**Candida albicans proteome in minimal YNB medium and four filamentation-inducing media [1-206 of 1236]**

Candida albicans SC5314 was grown in the minimal medium YNB, and in four media commonly used to trigger the switch from budding yeast to hyphae: YNB with serum, YNB with N-acetylglucosamine (GlcNAc), Lee medium and the rich Spider medium. The switch to hyphae is a key virulence trait, and each medium activates it through partly different signalling and nutrient cues. Whole-cell protein extracts were compared by label-free mass spectrometry to see how each medium reshapes the cell's proteome.

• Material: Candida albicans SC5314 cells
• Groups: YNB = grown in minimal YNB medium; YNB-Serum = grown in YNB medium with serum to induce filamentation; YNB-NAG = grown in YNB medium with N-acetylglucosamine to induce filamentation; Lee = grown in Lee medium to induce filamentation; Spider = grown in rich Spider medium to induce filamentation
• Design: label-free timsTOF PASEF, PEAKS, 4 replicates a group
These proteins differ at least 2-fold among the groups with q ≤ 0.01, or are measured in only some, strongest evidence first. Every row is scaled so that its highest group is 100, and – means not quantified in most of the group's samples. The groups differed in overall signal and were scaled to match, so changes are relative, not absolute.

• orf19.8351 (NAD(P)-binding protein)  YNB = <1, YNB-Serum = <1, YNB-NAG = <1, Lee = <1, Spider = 100
• orf19.9982 (2-dehydropantoate 2-reductase)  YNB = 2, YNB-Serum = <1, YNB-NAG = <1, Lee = 1, Spider = 100
• orf19.10451 (C2H2-type domain-containing protein)  YNB = <1, YNB-Serum = 100, YNB-NAG = <1, Lee = <1, Spider = 2
• PRA1 (pH-regulated antigen PRA1)  YNB = 1, YNB-Serum = 2, YNB-NAG = 1, Lee = 100, Spider = 1
• THI13 (4-amino-5-hydroxymethyl-2-methylpyrimidine phosphate synthase)  YNB = 1, YNB-Serum = 4, YNB-NAG = 1, Lee = 100, Spider = 2
• KIC1 (Putative serine/threonine protein kinase)  YNB = 2, YNB-Serum = 100, YNB-NAG = <1, Lee = 1, Spider = 2
• SOD5 (Cell surface Cu-only superoxide dismutase 5)  YNB = 2, YNB-Serum = 45, YNB-NAG = 2, Lee = 100, Spider = 13
• PHR1 (pH-responsive protein 1)  YNB = 3, YNB-Serum = 100, YNB-NAG = 4, Lee = 31, Spider = 18
• PCK1 (Phosphoenolpyruvate carboxykinase (ATP))  YNB = 9, YNB-Serum = 5, YNB-NAG = 7, Lee = 3, Spider = 100
• MRR1 (Multidrug resistance regulator 1)  YNB = <1, YNB-Serum = 100, YNB-NAG = –, Lee = <1, Spider = –
• orf19.12008 (SUI1 domain-containing protein)  YNB = 2, YNB-Serum = 4, YNB-NAG = 2, Lee = 2, Spider = 100
• ZRT2 (Low-affinity Zn(2+) transporter)  YNB = 19, YNB-Serum = 5, YNB-NAG = 18, Lee = 100, Spider = 3
• FGR32 (Fgr32p)  YNB = 2, YNB-Serum = 100, YNB-NAG = 2, Lee = 4, Spider = 3
• orf19.8547 (Phospholipid-transporting ATPase)  YNB = 20, YNB-Serum = 100, YNB-NAG = 25, Lee = 24, Spider = 2
• LAP3 (Cysteine proteinase 1, mitochondrial)  YNB = 14, YNB-Serum = 5, YNB-NAG = 5, Lee = 100, Spider = 41
• NAG1 (Glucosamine-6-phosphate isomerase)  YNB = 2, YNB-Serum = 36, YNB-NAG = 100, Lee = 3, Spider = 2
• COI1 (Coi1p)  YNB = 5, YNB-Serum = 100, YNB-NAG = 7, Lee = 31, Spider = 2
• CCC2 (Cu(2+)-transporting P-type ATPase)  YNB = 4, YNB-Serum = 100, YNB-NAG = 4, Lee = 11, Spider = 5
• DPH1 (2-(3-amino-3-carboxypropyl)histidine synthase subunit 1)  YNB = 5, YNB-Serum = 9, YNB-NAG = 3, Lee = 2, Spider = 100
• THI4 (Thiamine thiazole synthase)  YNB = 5, YNB-Serum = 3, YNB-NAG = 5, Lee = 100, Spider = 8
• PHHB (4a-hydroxytetrahydrobiopterin dehydratase)  YNB = 6, YNB-Serum = 100, YNB-NAG = 6, Lee = 6, Spider = 3
• CSH1 (Csh1p)  YNB = 27, YNB-Serum = 5, YNB-NAG = 19, Lee = 100, Spider = 12
• orf19.2191.1 (ATP synthase subunit e, mitochondrial)  YNB = 2, YNB-Serum = 100, YNB-NAG = 4, Lee = 44, Spider = 12
• HYR1 (Hyphally regulated cell wall protein 1)  YNB = 3, YNB-Serum = 100, YNB-NAG = 3, Lee = 27, Spider = 4
• URM1 (Ubiquitin-related modifier 1)  YNB = 7, YNB-Serum = 100, YNB-NAG = 5, Lee = 4, Spider = 2
• ALS3 (Agglutinin-like protein 3)  YNB = 3, YNB-Serum = 100, YNB-NAG = 20, Lee = 66, Spider = 10
• orf19.8636 (Cytochrome b5 heme-binding domain-containing protein)  YNB = 3, YNB-Serum = 100, YNB-NAG = 5, Lee = 4, Spider = 4
• HGT7 (Hgt7p)  YNB = 100, YNB-Serum = 96, YNB-NAG = 63, Lee = 80, Spider = 3
• CTR1 (Copper transport protein CTR1)  YNB = 5, YNB-Serum = 5, YNB-NAG = 7, Lee = 6, Spider = 100
• orf19.10979 (Translation initiation factor IF-2)  YNB = 5, YNB-Serum = 100, YNB-NAG = 19, Lee = 68, Spider = 27
• orf19.11957 (Aldo_ket_red domain-containing protein)  YNB = 12, YNB-Serum = 5, YNB-NAG = 9, Lee = 100, Spider = 7
• INO1 (Inositol-3-phosphate synthase)  YNB = 100, YNB-Serum = 9, YNB-NAG = 93, Lee = 72, Spider = 12
• DDR48 (Stress protein DDR48)  YNB = 18, YNB-Serum = 100, YNB-NAG = 27, Lee = 24, Spider = 4
• orf19.8755 (DOPA 4,5-dioxygenase)  YNB = 7, YNB-Serum = 100, YNB-NAG = 8, Lee = 18, Spider = 4
• THI20 (Trifunctional hydroxymethylpyrimidine kinase/phosphomethylpyrimidine kinase/thiaminase)  YNB = 8, YNB-Serum = 22, YNB-NAG = 5, Lee = 100, Spider = 17
• SOD1 (Superoxide dismutase)  YNB = 27, YNB-Serum = 100, YNB-NAG = 64, Lee = 20, Spider = 5
• SKN1 (Skn1p)  YNB = 7, YNB-Serum = 38, YNB-NAG = 9, Lee = 79, Spider = 100
• orf19.6828.1 (Translocon subunit)  YNB = 41, YNB-Serum = 5, YNB-NAG = 47, Lee = 99, Spider = 100
• orf19.7316 (Phytanoyl-CoA dioxygenase)  YNB = 2, YNB-Serum = 100, YNB-NAG = 7, Lee = 17, Spider = 7
• CIP1 (Cip1p)  YNB = 7, YNB-Serum = 18, YNB-NAG = 8, Lee = 100, Spider = 4
• orf19.10457 (Protein transport protein BOS1)  YNB = 9, YNB-Serum = 100, YNB-NAG = 6, Lee = 33, Spider = 10
• orf19.9003 (MFS domain-containing protein)  YNB = 6, YNB-Serum = 6, YNB-NAG = 9, Lee = 100, Spider = 9
• FRP1 (ferric-chelate reductase (NADPH))  YNB = 4, YNB-Serum = 100, YNB-NAG = 4, Lee = 15, Spider = 5
• PKH3 (non-specific serine/threonine protein kinase)  YNB = 2, YNB-Serum = 2, YNB-NAG = 6, Lee = 4, Spider = 100
• TAF145 (Taf145p)  YNB = 4, YNB-Serum = 100, YNB-NAG = 2, Lee = 6, Spider = 3
• GDH2 (NAD-specific glutamate dehydrogenase)  YNB = 9, YNB-Serum = 9, YNB-NAG = 16, Lee = 23, Spider = 100
• HNT1 (Adenosine 5'-monophosphoramidase HNT1)  YNB = 18, YNB-Serum = 100, YNB-NAG = 38, Lee = 18, Spider = 7
• GNP2 (AA_permease domain-containing protein)  YNB = 8, YNB-Serum = 20, YNB-NAG = 10, Lee = 6, Spider = 100
• DAC1 (N-acetylglucosamine-6-phosphate deacetylase)  YNB = 7, YNB-Serum = 7, YNB-NAG = 100, Lee = 5, Spider = 6
• BLP1 (Blood-induced peptide 1)  YNB = 16, YNB-Serum = 100, YNB-NAG = 31, Lee = 3, Spider = 6
• FMA1 (Fma1p)  YNB = 46, YNB-Serum = 71, YNB-NAG = 100, Lee = 10, Spider = 6
• orf19.13093 (EF-hand domain-containing protein)  YNB = 9, YNB-Serum = 100, YNB-NAG = 18, Lee = 9, Spider = 3
• PHR2 (pH-responsive protein 2)  YNB = 44, YNB-Serum = 64, YNB-NAG = 100, Lee = 16, Spider = 5
• SEH1 (Seh1p)  YNB = 3, YNB-Serum = 100, YNB-NAG = 2, Lee = 2, Spider = 2
• orf19.12590 (DUF2415 domain-containing protein)  YNB = 79, YNB-Serum = 5, YNB-NAG = 63, Lee = 100, Spider = 80
• DUT1 (Deoxyuridine 5'-triphosphate nucleotidohydrolase)  YNB = 11, YNB-Serum = 100, YNB-NAG = 10, Lee = 8, Spider = 5
• HGT19 (Hgt19p)  YNB = 8, YNB-Serum = 21, YNB-NAG = 8, Lee = 15, Spider = 100
• orf19.6984 (Aa_trans domain-containing protein)  YNB = 7, YNB-Serum = 100, YNB-NAG = 13, Lee = 5, Spider = 6
• HXK1 (N-acetylglucosamine kinase 1)  YNB = 8, YNB-Serum = 18, YNB-NAG = 100, Lee = 11, Spider = 7
• HXK2 (Hexokinase-2)  YNB = 26, YNB-Serum = 100, YNB-NAG = 24, Lee = 20, Spider = 8
• CAR1 (Arginase)  YNB = 75, YNB-Serum = 56, YNB-NAG = 51, Lee = 10, Spider = 100
• MRPL33 (Mitochondrial 54S ribosomal protein YmL33)  YNB = 22, YNB-Serum = 100, YNB-NAG = 16, Lee = 6, Spider = 19
• RGI1 (Respiratory growth induced protein 1)  YNB = 100, YNB-Serum = 49, YNB-NAG = 65, Lee = 10, Spider = 18
• orf19.12353 (RRM domain-containing protein)  YNB = 100, YNB-Serum = 8, YNB-NAG = 78, Lee = 45, Spider = 89
• orf19.8730 (dTMP kinase)  YNB = 8, YNB-Serum = 100, YNB-NAG = 6, Lee = 2, Spider = 5
• ABG1 (Protein BIG1)  YNB = 4, YNB-Serum = 100, YNB-NAG = 5, Lee = 9, Spider = 8
• ECM331 (Cell surface GPI-anchored protein ECM33)  YNB = 9, YNB-Serum = 100, YNB-NAG = 22, Lee = 4, Spider = 4
• IFD6 (Ifd6p)  YNB = 18, YNB-Serum = 8, YNB-NAG = 11, Lee = 100, Spider = 11
• VMA8 (V-type proton ATPase subunit D)  YNB = 5, YNB-Serum = 100, YNB-NAG = 6, Lee = 6, Spider = 4
• LYS22 (homocitrate synthase)  YNB = 100, YNB-Serum = 24, YNB-NAG = 78, Lee = 67, Spider = 10
• orf19.4450.1 (ATP synthase subunit e, mitochondrial)  YNB = 10, YNB-Serum = 99, YNB-NAG = 33, Lee = 4, Spider = 100
• ARG3 (Ornithine carbamoyltransferase)  YNB = 9, YNB-Serum = 17, YNB-NAG = 13, Lee = 100, Spider = 9
• orf19.11465 (Aamy domain-containing protein)  YNB = 7, YNB-Serum = 100, YNB-NAG = 26, Lee = 14, Spider = 73
• orf19.11801 (U4/U6-U5 snRNP complex subunit)  YNB = 3, YNB-Serum = 33, YNB-NAG = 10, Lee = 100, Spider = 6
• orf19.13938 (Bola-like protein)  YNB = 14, YNB-Serum = 100, YNB-NAG = 11, Lee = 5, Spider = 9
• BIO4 (Dethiobiotin synthase)  YNB = 100, YNB-Serum = 49, YNB-NAG = 87, Lee = 11, Spider = 6
• EFM7 (Protein N-terminal and lysine N-methyltransferase EFM7)  YNB = 12, YNB-Serum = 100, YNB-NAG = 25, Lee = 7, Spider = 9
• PTP3 (Tyrosine protein phosphatase)  YNB = 4, YNB-Serum = 100, YNB-NAG = 4, Lee = 19, Spider = 10
• YFH1 (ferroxidase)  YNB = 15, YNB-Serum = 100, YNB-NAG = 52, Lee = 5, Spider = 8
• orf19.13065 (Antisense-enhancing sequence 1)  YNB = 23, YNB-Serum = 100, YNB-NAG = 16, Lee = 25, Spider = 6
• IFE2 (Ife2p)  YNB = 31, YNB-Serum = 100, YNB-NAG = 30, Lee = 6, Spider = 9
• ALG13 (UDP-N-acetylglucosamine transferase subunit ALG13)  YNB = 8, YNB-Serum = 100, YNB-NAG = 6, Lee = 3, Spider = –
• PNC1 (Nicotinamidase)  YNB = 7, YNB-Serum = 100, YNB-NAG = 26, Lee = 18, Spider = 9
• GCV3 (Glycine cleavage system H protein)  YNB = 11, YNB-Serum = 100, YNB-NAG = 26, Lee = 14, Spider = 9
• RPL25 (Large ribosomal subunit protein uL23)  YNB = 53, YNB-Serum = 7, YNB-NAG = 45, Lee = 45, Spider = 100
• orf19.13071 (Protein kinase domain-containing protein)  YNB = 5, YNB-Serum = 100, YNB-NAG = 5, Lee = 37, Spider = 7
• HEX1 (Beta-hexosaminidase)  YNB = 11, YNB-Serum = 12, YNB-NAG = 100, Lee = 17, Spider = 7
• GAL1 (Galactokinase)  YNB = 14, YNB-Serum = 100, YNB-NAG = 89, Lee = 9, Spider = 9
• ARF2 (ADP-ribosylation factor)  YNB = 15, YNB-Serum = 100, YNB-NAG = 27, Lee = 22, Spider = 6
• VHT1 (MFS domain-containing protein)  YNB = 100, YNB-Serum = 13, YNB-NAG = 23, Lee = 6, Spider = 8
• orf19.10385 (Sorting nexin 1)  YNB = 5, YNB-Serum = 100, YNB-NAG = 5, Lee = 8, Spider = 9
• YWP1 (Yeast-form wall Protein 1)  YNB = 100, YNB-Serum = 30, YNB-NAG = 19, Lee = 21, Spider = 8
• PGA45 (Predicted GPI-anchored protein 45)  YNB = 50, YNB-Serum = 100, YNB-NAG = 46, Lee = 27, Spider = 5
• orf19.10683 (EF-hand domain-containing protein)  YNB = 9, YNB-Serum = 100, YNB-NAG = 5, Lee = 18, Spider = 5
• PRK1 (Actin-regulating kinase PRK1)  YNB = 31, YNB-Serum = 4, YNB-NAG = 20, Lee = 100, Spider = 12
• RIB4 (6,7-dimethyl-8-ribityllumazine synthase)  YNB = 12, YNB-Serum = 100, YNB-NAG = 11, Lee = 28, Spider = 10
• HXT5 (Hxt5p)  YNB = 40, YNB-Serum = 12, YNB-NAG = 100, Lee = 6, Spider = 69
• orf19.13362 (Endoplasmic reticulum-Golgi intermediate compartment protein)  YNB = 9, YNB-Serum = 100, YNB-NAG = 8, Lee = 24, Spider = 31
• APM4 (Apm4p)  YNB = 3, YNB-Serum = 100, YNB-NAG = 4, Lee = 4, Spider = 11
• GOR1 (Glyoxylate reductase)  YNB = 100, YNB-Serum = 25, YNB-NAG = 34, Lee = 13, Spider = 8
• orf19.12715 (CoA_binding domain-containing protein)  YNB = 11, YNB-Serum = 100, YNB-NAG = 25, Lee = 12, Spider = 5
• CPA1 (Carbamoyl phosphate synthase arginine-specific small chain)  YNB = 25, YNB-Serum = 14, YNB-NAG = 18, Lee = 100, Spider = 10
• ECM42 (Arginine biosynthesis bifunctional protein ArgJ, mitochondrial)  YNB = 47, YNB-Serum = 39, YNB-NAG = 45, Lee = 100, Spider = 7
• GPD2 (Glycerol-3-phosphate dehydrogenase [NAD(+)] 2)  YNB = 61, YNB-Serum = 100, YNB-NAG = 45, Lee = 66, Spider = 10
• CBP4 (Assembly factor CBP4)  YNB = 8, YNB-Serum = 100, YNB-NAG = 7, Lee = 11, Spider = 6
• orf19.10034 (Ubiquitin-protein ligase)  YNB = 13, YNB-Serum = –, YNB-NAG = 11, Lee = 100, Spider = 7
• CAALFM_C502400WA (Acyl-protein thioesterase 1)  YNB = 16, YNB-Serum = 100, YNB-NAG = 18, Lee = 9, Spider = 12
• FRE30 (Fre30p)  YNB = 2, YNB-Serum = 11, YNB-NAG = 13, Lee = 5, Spider = 100
• orf19.8704 (Protein kinase domain-containing protein)  YNB = 11, YNB-Serum = 24, YNB-NAG = 11, Lee = 100, Spider = 7
• MMS2 (E2 ubiquitin-conjugating protein)  YNB = 11, YNB-Serum = 100, YNB-NAG = 19, Lee = 17, Spider = 9
• orf19.12337 (DUF4604 domain-containing protein)  YNB = 5, YNB-Serum = –, YNB-NAG = 9, Lee = 100, Spider = 9
• MZM1 (Mitochondrial zinc maintenance protein 1, mitochondrial)  YNB = 12, YNB-Serum = 100, YNB-NAG = 29, Lee = 8, Spider = 10
• orf19.9291 (Cytokinin riboside 5'-monophosphate phosphoribohydrolase)  YNB = 24, YNB-Serum = 100, YNB-NAG = 30, Lee = 33, Spider = 6
• orf19.9531 (Spliceosomal protein DIB1)  YNB = 10, YNB-Serum = 100, YNB-NAG = 16, Lee = 8, Spider = 8
• CAALFM_C204960CA (Altered inheritance rate of mitochondria protein 29)  YNB = 10, YNB-Serum = 100, YNB-NAG = 21, Lee = 11, Spider = 8
• PUT2 (Multifunctional fusion protein)  YNB = 18, YNB-Serum = 19, YNB-NAG = 12, Lee = 67, Spider = 100
• UAP1 (UDP-N-acetylglucosamine diphosphorylase)  YNB = 8, YNB-Serum = 100, YNB-NAG = 12, Lee = 21, Spider = 20
• BIO3 (Adenosylmethionine-8-amino-7-oxononanoate transaminase)  YNB = 100, YNB-Serum = 75, YNB-NAG = 70, Lee = 10, Spider = 7
• MET13 (Methylenetetrahydrofolate reductase)  YNB = 100, YNB-Serum = 41, YNB-NAG = 62, Lee = 35, Spider = 13
• THI6 (Bifunctional hydroxyethylthiazole kinase/thiamine-phosphate diphosphorylase)  YNB = 21, YNB-Serum = 23, YNB-NAG = 15, Lee = 100, Spider = 5
• orf19.9109 (Zn(2+) transporter)  YNB = 23, YNB-Serum = 9, YNB-NAG = 17, Lee = 100, Spider = 18
• CPA2 (Carbamoyl-phosphate synthase (Glutamine-hydrolyzing))  YNB = 20, YNB-Serum = 100, YNB-NAG = 14, Lee = 72, Spider = 12
• orf19.13110 (D-arabinose 1-dehydrogenase (NAD(P)(+)))  YNB = 15, YNB-Serum = 100, YNB-NAG = 32, Lee = 10, Spider = 9
• orf19.12293 (Replication factor A protein 3)  YNB = 17, YNB-Serum = 100, YNB-NAG = 22, Lee = 11, Spider = 8
• orf19.9595 (AMMECR1 domain-containing protein)  YNB = 24, YNB-Serum = 100, YNB-NAG = 33, Lee = 42, Spider = 10
• HGT2 (Hgt2p)  YNB = 93, YNB-Serum = 14, YNB-NAG = 100, Lee = 12, Spider = 15
• orf19.14024 (5'-nucleotidase)  YNB = 12, YNB-Serum = 100, YNB-NAG = 7, Lee = 25, Spider = 17
• SMF12 (Divalent metal ion transporter)  YNB = 5, YNB-Serum = 60, YNB-NAG = –, Lee = 100, Spider = 19
• orf19.1667.1 (CHCH domain-containing protein)  YNB = 13, YNB-Serum = 100, YNB-NAG = 20, Lee = 4, Spider = 5
• MSS4 (1-phosphatidylinositol-4-phosphate 5-kinase)  YNB = 7, YNB-Serum = 100, YNB-NAG = 12, Lee = 30, Spider = 5
• GDH3 (Glutamate dehydrogenase)  YNB = 100, YNB-Serum = 27, YNB-NAG = 69, Lee = 60, Spider = 19
• orf19.9103 (GRAM domain-containing protein)  YNB = 7, YNB-Serum = 100, YNB-NAG = 8, Lee = 6, Spider = 9
• RPP1A (Large ribosomal subunit protein P1A)  YNB = 54, YNB-Serum = 9, YNB-NAG = 53, Lee = 41, Spider = 100
• PHO4 (Phosphate-sensing transcription factor)  YNB = 7, YNB-Serum = 100, YNB-NAG = 7, Lee = 16, Spider = 9
• orf19.1448.1 (Dynein light chain)  YNB = 9, YNB-Serum = 100, YNB-NAG = 11, Lee = 14, Spider = 9
• orf19.7731 (Glutathione peroxidase)  YNB = 16, YNB-Serum = 100, YNB-NAG = 27, Lee = 55, Spider = 10
• BIO2 (biotin synthase)  YNB = 100, YNB-Serum = 13, YNB-NAG = 86, Lee = 30, Spider = 28
• MCI4 (NADH dehydrogenase [ubiquinone] 1 alpha subcomplex subunit MCI4)  YNB = 26, YNB-Serum = 100, YNB-NAG = 36, Lee = 14, Spider = 15
• IAH1 (Isoamyl acetate-hydrolyzing esterase)  YNB = 36, YNB-Serum = 100, YNB-NAG = 28, Lee = 9, Spider = 9
• PRO2 (glutamate-5-semialdehyde dehydrogenase)  YNB = 21, YNB-Serum = 100, YNB-NAG = 28, Lee = 24, Spider = 11
• GAP4 (S-adenosylmethionine permease GAP4)  YNB = 13, YNB-Serum = 100, YNB-NAG = 16, Lee = 36, Spider = 67
• FRE10 (ferric-chelate reductase (NADPH))  YNB = 86, YNB-Serum = 100, YNB-NAG = 35, Lee = 49, Spider = 10
• ARO10 (Phenylpyruvate decarboxylase)  YNB = 9, YNB-Serum = 68, YNB-NAG = 20, Lee = 32, Spider = 100
• ACS1 (Acetyl-coenzyme A synthetase)  YNB = 35, YNB-Serum = 14, YNB-NAG = 27, Lee = 39, Spider = 100
• YHB1 (Flavohemoprotein)  YNB = 39, YNB-Serum = 100, YNB-NAG = 52, Lee = 10, Spider = 46
• DRS1 (ATP-dependent RNA helicase DRS1)  YNB = 32, YNB-Serum = 100, YNB-NAG = 17, Lee = 11, Spider = 78
• BNA1 (3-hydroxyanthranilate 3,4-dioxygenase)  YNB = 30, YNB-Serum = 100, YNB-NAG = 48, Lee = 12, Spider = 11
• PEX5 (Peroxisomal targeting signal receptor)  YNB = 17, YNB-Serum = 100, YNB-NAG = 16, Lee = 13, Spider = 7
• ALD6 (methylmalonate-semialdehyde dehydrogenase (CoA acylating))  YNB = 100, YNB-Serum = 17, YNB-NAG = 42, Lee = 16, Spider = 25
• BNA5 (Kynureninase)  YNB = 11, YNB-Serum = 31, YNB-NAG = 71, Lee = 52, Spider = 100
• TCC1 (Tcc1p)  YNB = 7, YNB-Serum = 100, YNB-NAG = 7, Lee = 5, Spider = 6
• orf19.36.1 (Antitoxin)  YNB = 12, YNB-Serum = 100, YNB-NAG = 37, Lee = 62, Spider = 8
• orf19.8219 (WD_REPEATS_REGION domain-containing protein)  YNB = 67, YNB-Serum = 9, YNB-NAG = 78, Lee = 100, Spider = 63
• PEX1 (Peroxin-1)  YNB = 45, YNB-Serum = 7, YNB-NAG = 59, Lee = 33, Spider = 100
• MAL31 (Maltose permease)  YNB = 11, YNB-Serum = 77, YNB-NAG = 17, Lee = 11, Spider = 100
• ARO9 (Aromatic-amino-acid:2-oxoglutarate transaminase)  YNB = 15, YNB-Serum = 53, YNB-NAG = 19, Lee = 100, Spider = 15
• CAALFM_C702610CA (MRG domain-containing protein)  YNB = 9, YNB-Serum = 100, YNB-NAG = 9, Lee = 8, Spider = 9
• orf19.909.1 (ATP synthase subunit K, mitochondrial)  YNB = 9, YNB-Serum = 100, YNB-NAG = 16, Lee = 37, Spider = 9
• orf19.9809 (Putative phosphoric monoester hydrolase)  YNB = 35, YNB-Serum = 100, YNB-NAG = 49, Lee = 22, Spider = 10
• APR1 (Proteinase A)  YNB = 81, YNB-Serum = 14, YNB-NAG = 44, Lee = 100, Spider = 38
• orf19.8722 (Phytanoyl-CoA dioxygenase)  YNB = 8, YNB-Serum = 31, YNB-NAG = 100, Lee = 14, Spider = 17
• orf19.8549 (Assembly factor CBP4)  YNB = 6, YNB-Serum = 100, YNB-NAG = 5, Lee = 11, Spider = 6
• ENA2 (Na(+)-exporting P-type ATPase)  YNB = 8, YNB-Serum = –, YNB-NAG = 10, Lee = 62, Spider = 100
• orf19.10165 (EF-hand domain-containing protein)  YNB = 9, YNB-Serum = 100, YNB-NAG = 11, Lee = 14, Spider = 7
• DOG1 (2-deoxyglucose-6-phosphatase)  YNB = 17, YNB-Serum = 100, YNB-NAG = 39, Lee = 14, Spider = 11
• GLO1 (Lactoylglutathione lyase)  YNB = 21, YNB-Serum = 100, YNB-NAG = 32, Lee = 16, Spider = 8
• RDI1 (Rho GDP-dissociation inhibitor)  YNB = 14, YNB-Serum = 100, YNB-NAG = 30, Lee = 40, Spider = 18
• ADH1 (alcohol dehydrogenase)  YNB = 50, YNB-Serum = 100, YNB-NAG = 47, Lee = 12, Spider = 38
• orf19.13662 (Nfu_N domain-containing protein)  YNB = 48, YNB-Serum = 100, YNB-NAG = 89, Lee = 8, Spider = 51
• orf19.14137 (tRNA (uracil-O(2)-)-methyltransferase)  YNB = 26, YNB-Serum = 100, YNB-NAG = 19, Lee = 5, Spider = 5
• orf19.7341 (Homeobox protein 2-like)  YNB = 13, YNB-Serum = 100, YNB-NAG = 9, Lee = 26, Spider = 28
• ACC1 (Acetyl-CoA carboxylase)  YNB = 100, YNB-Serum = 18, YNB-NAG = 82, Lee = 74, Spider = 60
• orf19.11791 (trimethyllysine dioxygenase)  YNB = 25, YNB-Serum = 100, YNB-NAG = 21, Lee = 9, Spider = 32
• CAR2 (Ornithine aminotransferase)  YNB = 48, YNB-Serum = 100, YNB-NAG = 35, Lee = 13, Spider = 60
• CFL2 (Cfl2p)  YNB = 14, YNB-Serum = 90, YNB-NAG = 15, Lee = 100, Spider = 18
• GRP1 (Grp1p)  YNB = 19, YNB-Serum = 100, YNB-NAG = 24, Lee = 13, Spider = 12
• orf19.12636 (amidase)  YNB = 100, YNB-Serum = 19, YNB-NAG = 14, Lee = 25, Spider = 12
• SAM4 (S-adenosylmethionine-homocysteine S-methyltransferase)  YNB = 10, YNB-Serum = 100, YNB-NAG = 19, Lee = 11, Spider = 38
• orf19.10450 (Ubiquitin thioesterase OTU1)  YNB = 8, YNB-Serum = 100, YNB-NAG = 14, Lee = 12, Spider = 18
• HNT2 (Bis(5'-adenosyl)-triphosphatase)  YNB = 5, YNB-Serum = 100, YNB-NAG = 7, Lee = 5, Spider = –
• STF2 (Stf2p)  YNB = 63, YNB-Serum = 30, YNB-NAG = 100, Lee = 10, Spider = 10
• orf19.14120 (Ribosomal RNA-processing protein 1)  YNB = 34, YNB-Serum = 8, YNB-NAG = 37, Lee = 18, Spider = 100
• GIS2 (mRNA-binding translational activator)  YNB = 87, YNB-Serum = 100, YNB-NAG = 66, Lee = 8, Spider = 28
• YIM1 (Yim1p)  YNB = 8, YNB-Serum = 100, YNB-NAG = 10, Lee = 17, Spider = 7
• ADE8 (phosphoribosylglycinamide formyltransferase 1)  YNB = 8, YNB-Serum = 100, YNB-NAG = 20, Lee = 13, Spider = 12
• orf19.14031 (Phosphoribomutase)  YNB = 15, YNB-Serum = 100, YNB-NAG = 17, Lee = 14, Spider = 11
• orf19.8936 (Sulfurtransferase)  YNB = 16, YNB-Serum = 100, YNB-NAG = 14, Lee = 13, Spider = 9
• IFR2 (Ifr2p)  YNB = 12, YNB-Serum = 100, YNB-NAG = 26, Lee = 34, Spider = 17
• BAT21 (Branched-chain-amino-acid aminotransferase)  YNB = 52, YNB-Serum = 100, YNB-NAG = 49, Lee = 55, Spider = 14
• orf19.13062 (PHD domain-containing protein)  YNB = 93, YNB-Serum = 7, YNB-NAG = 100, Lee = 91, Spider = 52
• CMK1 (Protein kinase)  YNB = 100, YNB-Serum = 72, YNB-NAG = 38, Lee = 21, Spider = 10
• CYP5 (Peptidyl-prolyl cis-trans isomerase)  YNB = 13, YNB-Serum = 100, YNB-NAG = 20, Lee = 31, Spider = 11
• NSG2 (Rhomboid domain-containing protein)  YNB = 9, YNB-Serum = 100, YNB-NAG = 17, Lee = 63, Spider = 26
• IDI1 (Isopentenyl-diphosphate delta-isomerase)  YNB = 18, YNB-Serum = 100, YNB-NAG = 40, Lee = 18, Spider = 14
• SET3 (Histone-binding protein)  YNB = 21, YNB-Serum = 9, YNB-NAG = 13, Lee = 100, Spider = 8
• GPA2 (Guanine nucleotide-binding protein subunit alpha)  YNB = 20, YNB-Serum = 15, YNB-NAG = 27, Lee = 100, Spider = 26
• orf19.7580 (V-SNARE coiled-coil homology domain-containing protein)  YNB = 10, YNB-Serum = 100, YNB-NAG = 9, Lee = 24, Spider = 12
• UTR4 (Enolase-phosphatase E1)  YNB = 18, YNB-Serum = 100, YNB-NAG = 24, Lee = 11, Spider = 10
• orf19.5680 (Usp domain-containing protein)  YNB = 12, YNB-Serum = 100, YNB-NAG = 15, Lee = 9, Spider = 8
• CAT2 (Carnitine O-acetyltransferase)  YNB = 84, YNB-Serum = 20, YNB-NAG = 100, Lee = 98, Spider = 58
• CKB2 (Casein kinase II subunit beta)  YNB = 44, YNB-Serum = 100, YNB-NAG = 45, Lee = 24, Spider = 10
• RAC1 (Rho family GTPase)  YNB = 11, YNB-Serum = 100, YNB-NAG = 34, Lee = 29, Spider = 29
• GST2 (Gst2p)  YNB = 37, YNB-Serum = 100, YNB-NAG = 31, Lee = 43, Spider = 13
• orf19.8789 (Mitochondrial intermembrane space cysteine motif-containing protein MIX23)  YNB = 17, YNB-Serum = 100, YNB-NAG = 30, Lee = 10, Spider = 12
• URA5 (orotate phosphoribosyltransferase)  YNB = 16, YNB-Serum = 100, YNB-NAG = 27, Lee = 16, Spider = 18
• orf19.12625 (ATP synthase-coupling factor 6, mitochondrial)  YNB = 17, YNB-Serum = 100, YNB-NAG = 16, Lee = 12, Spider = 9

Hypha-associated cell wall proteins HYR1, ALS3 and PHR1 peak in serum-grown cells, and glucosamine-6-phosphate isomerase NAG1, part of GlcNAc catabolism, is highest in GlcNAc medium. Lee medium shows the highest levels of the thiamine biosynthesis enzymes THI4 and THI13, the zinc transporter ZRT2, the pH-regulated antigen PRA1 and the surface superoxide dismutase SOD5. The media differ in how fully they convert cells to hyphae, so some differences may reflect the mix of morphologies rather than the medium alone.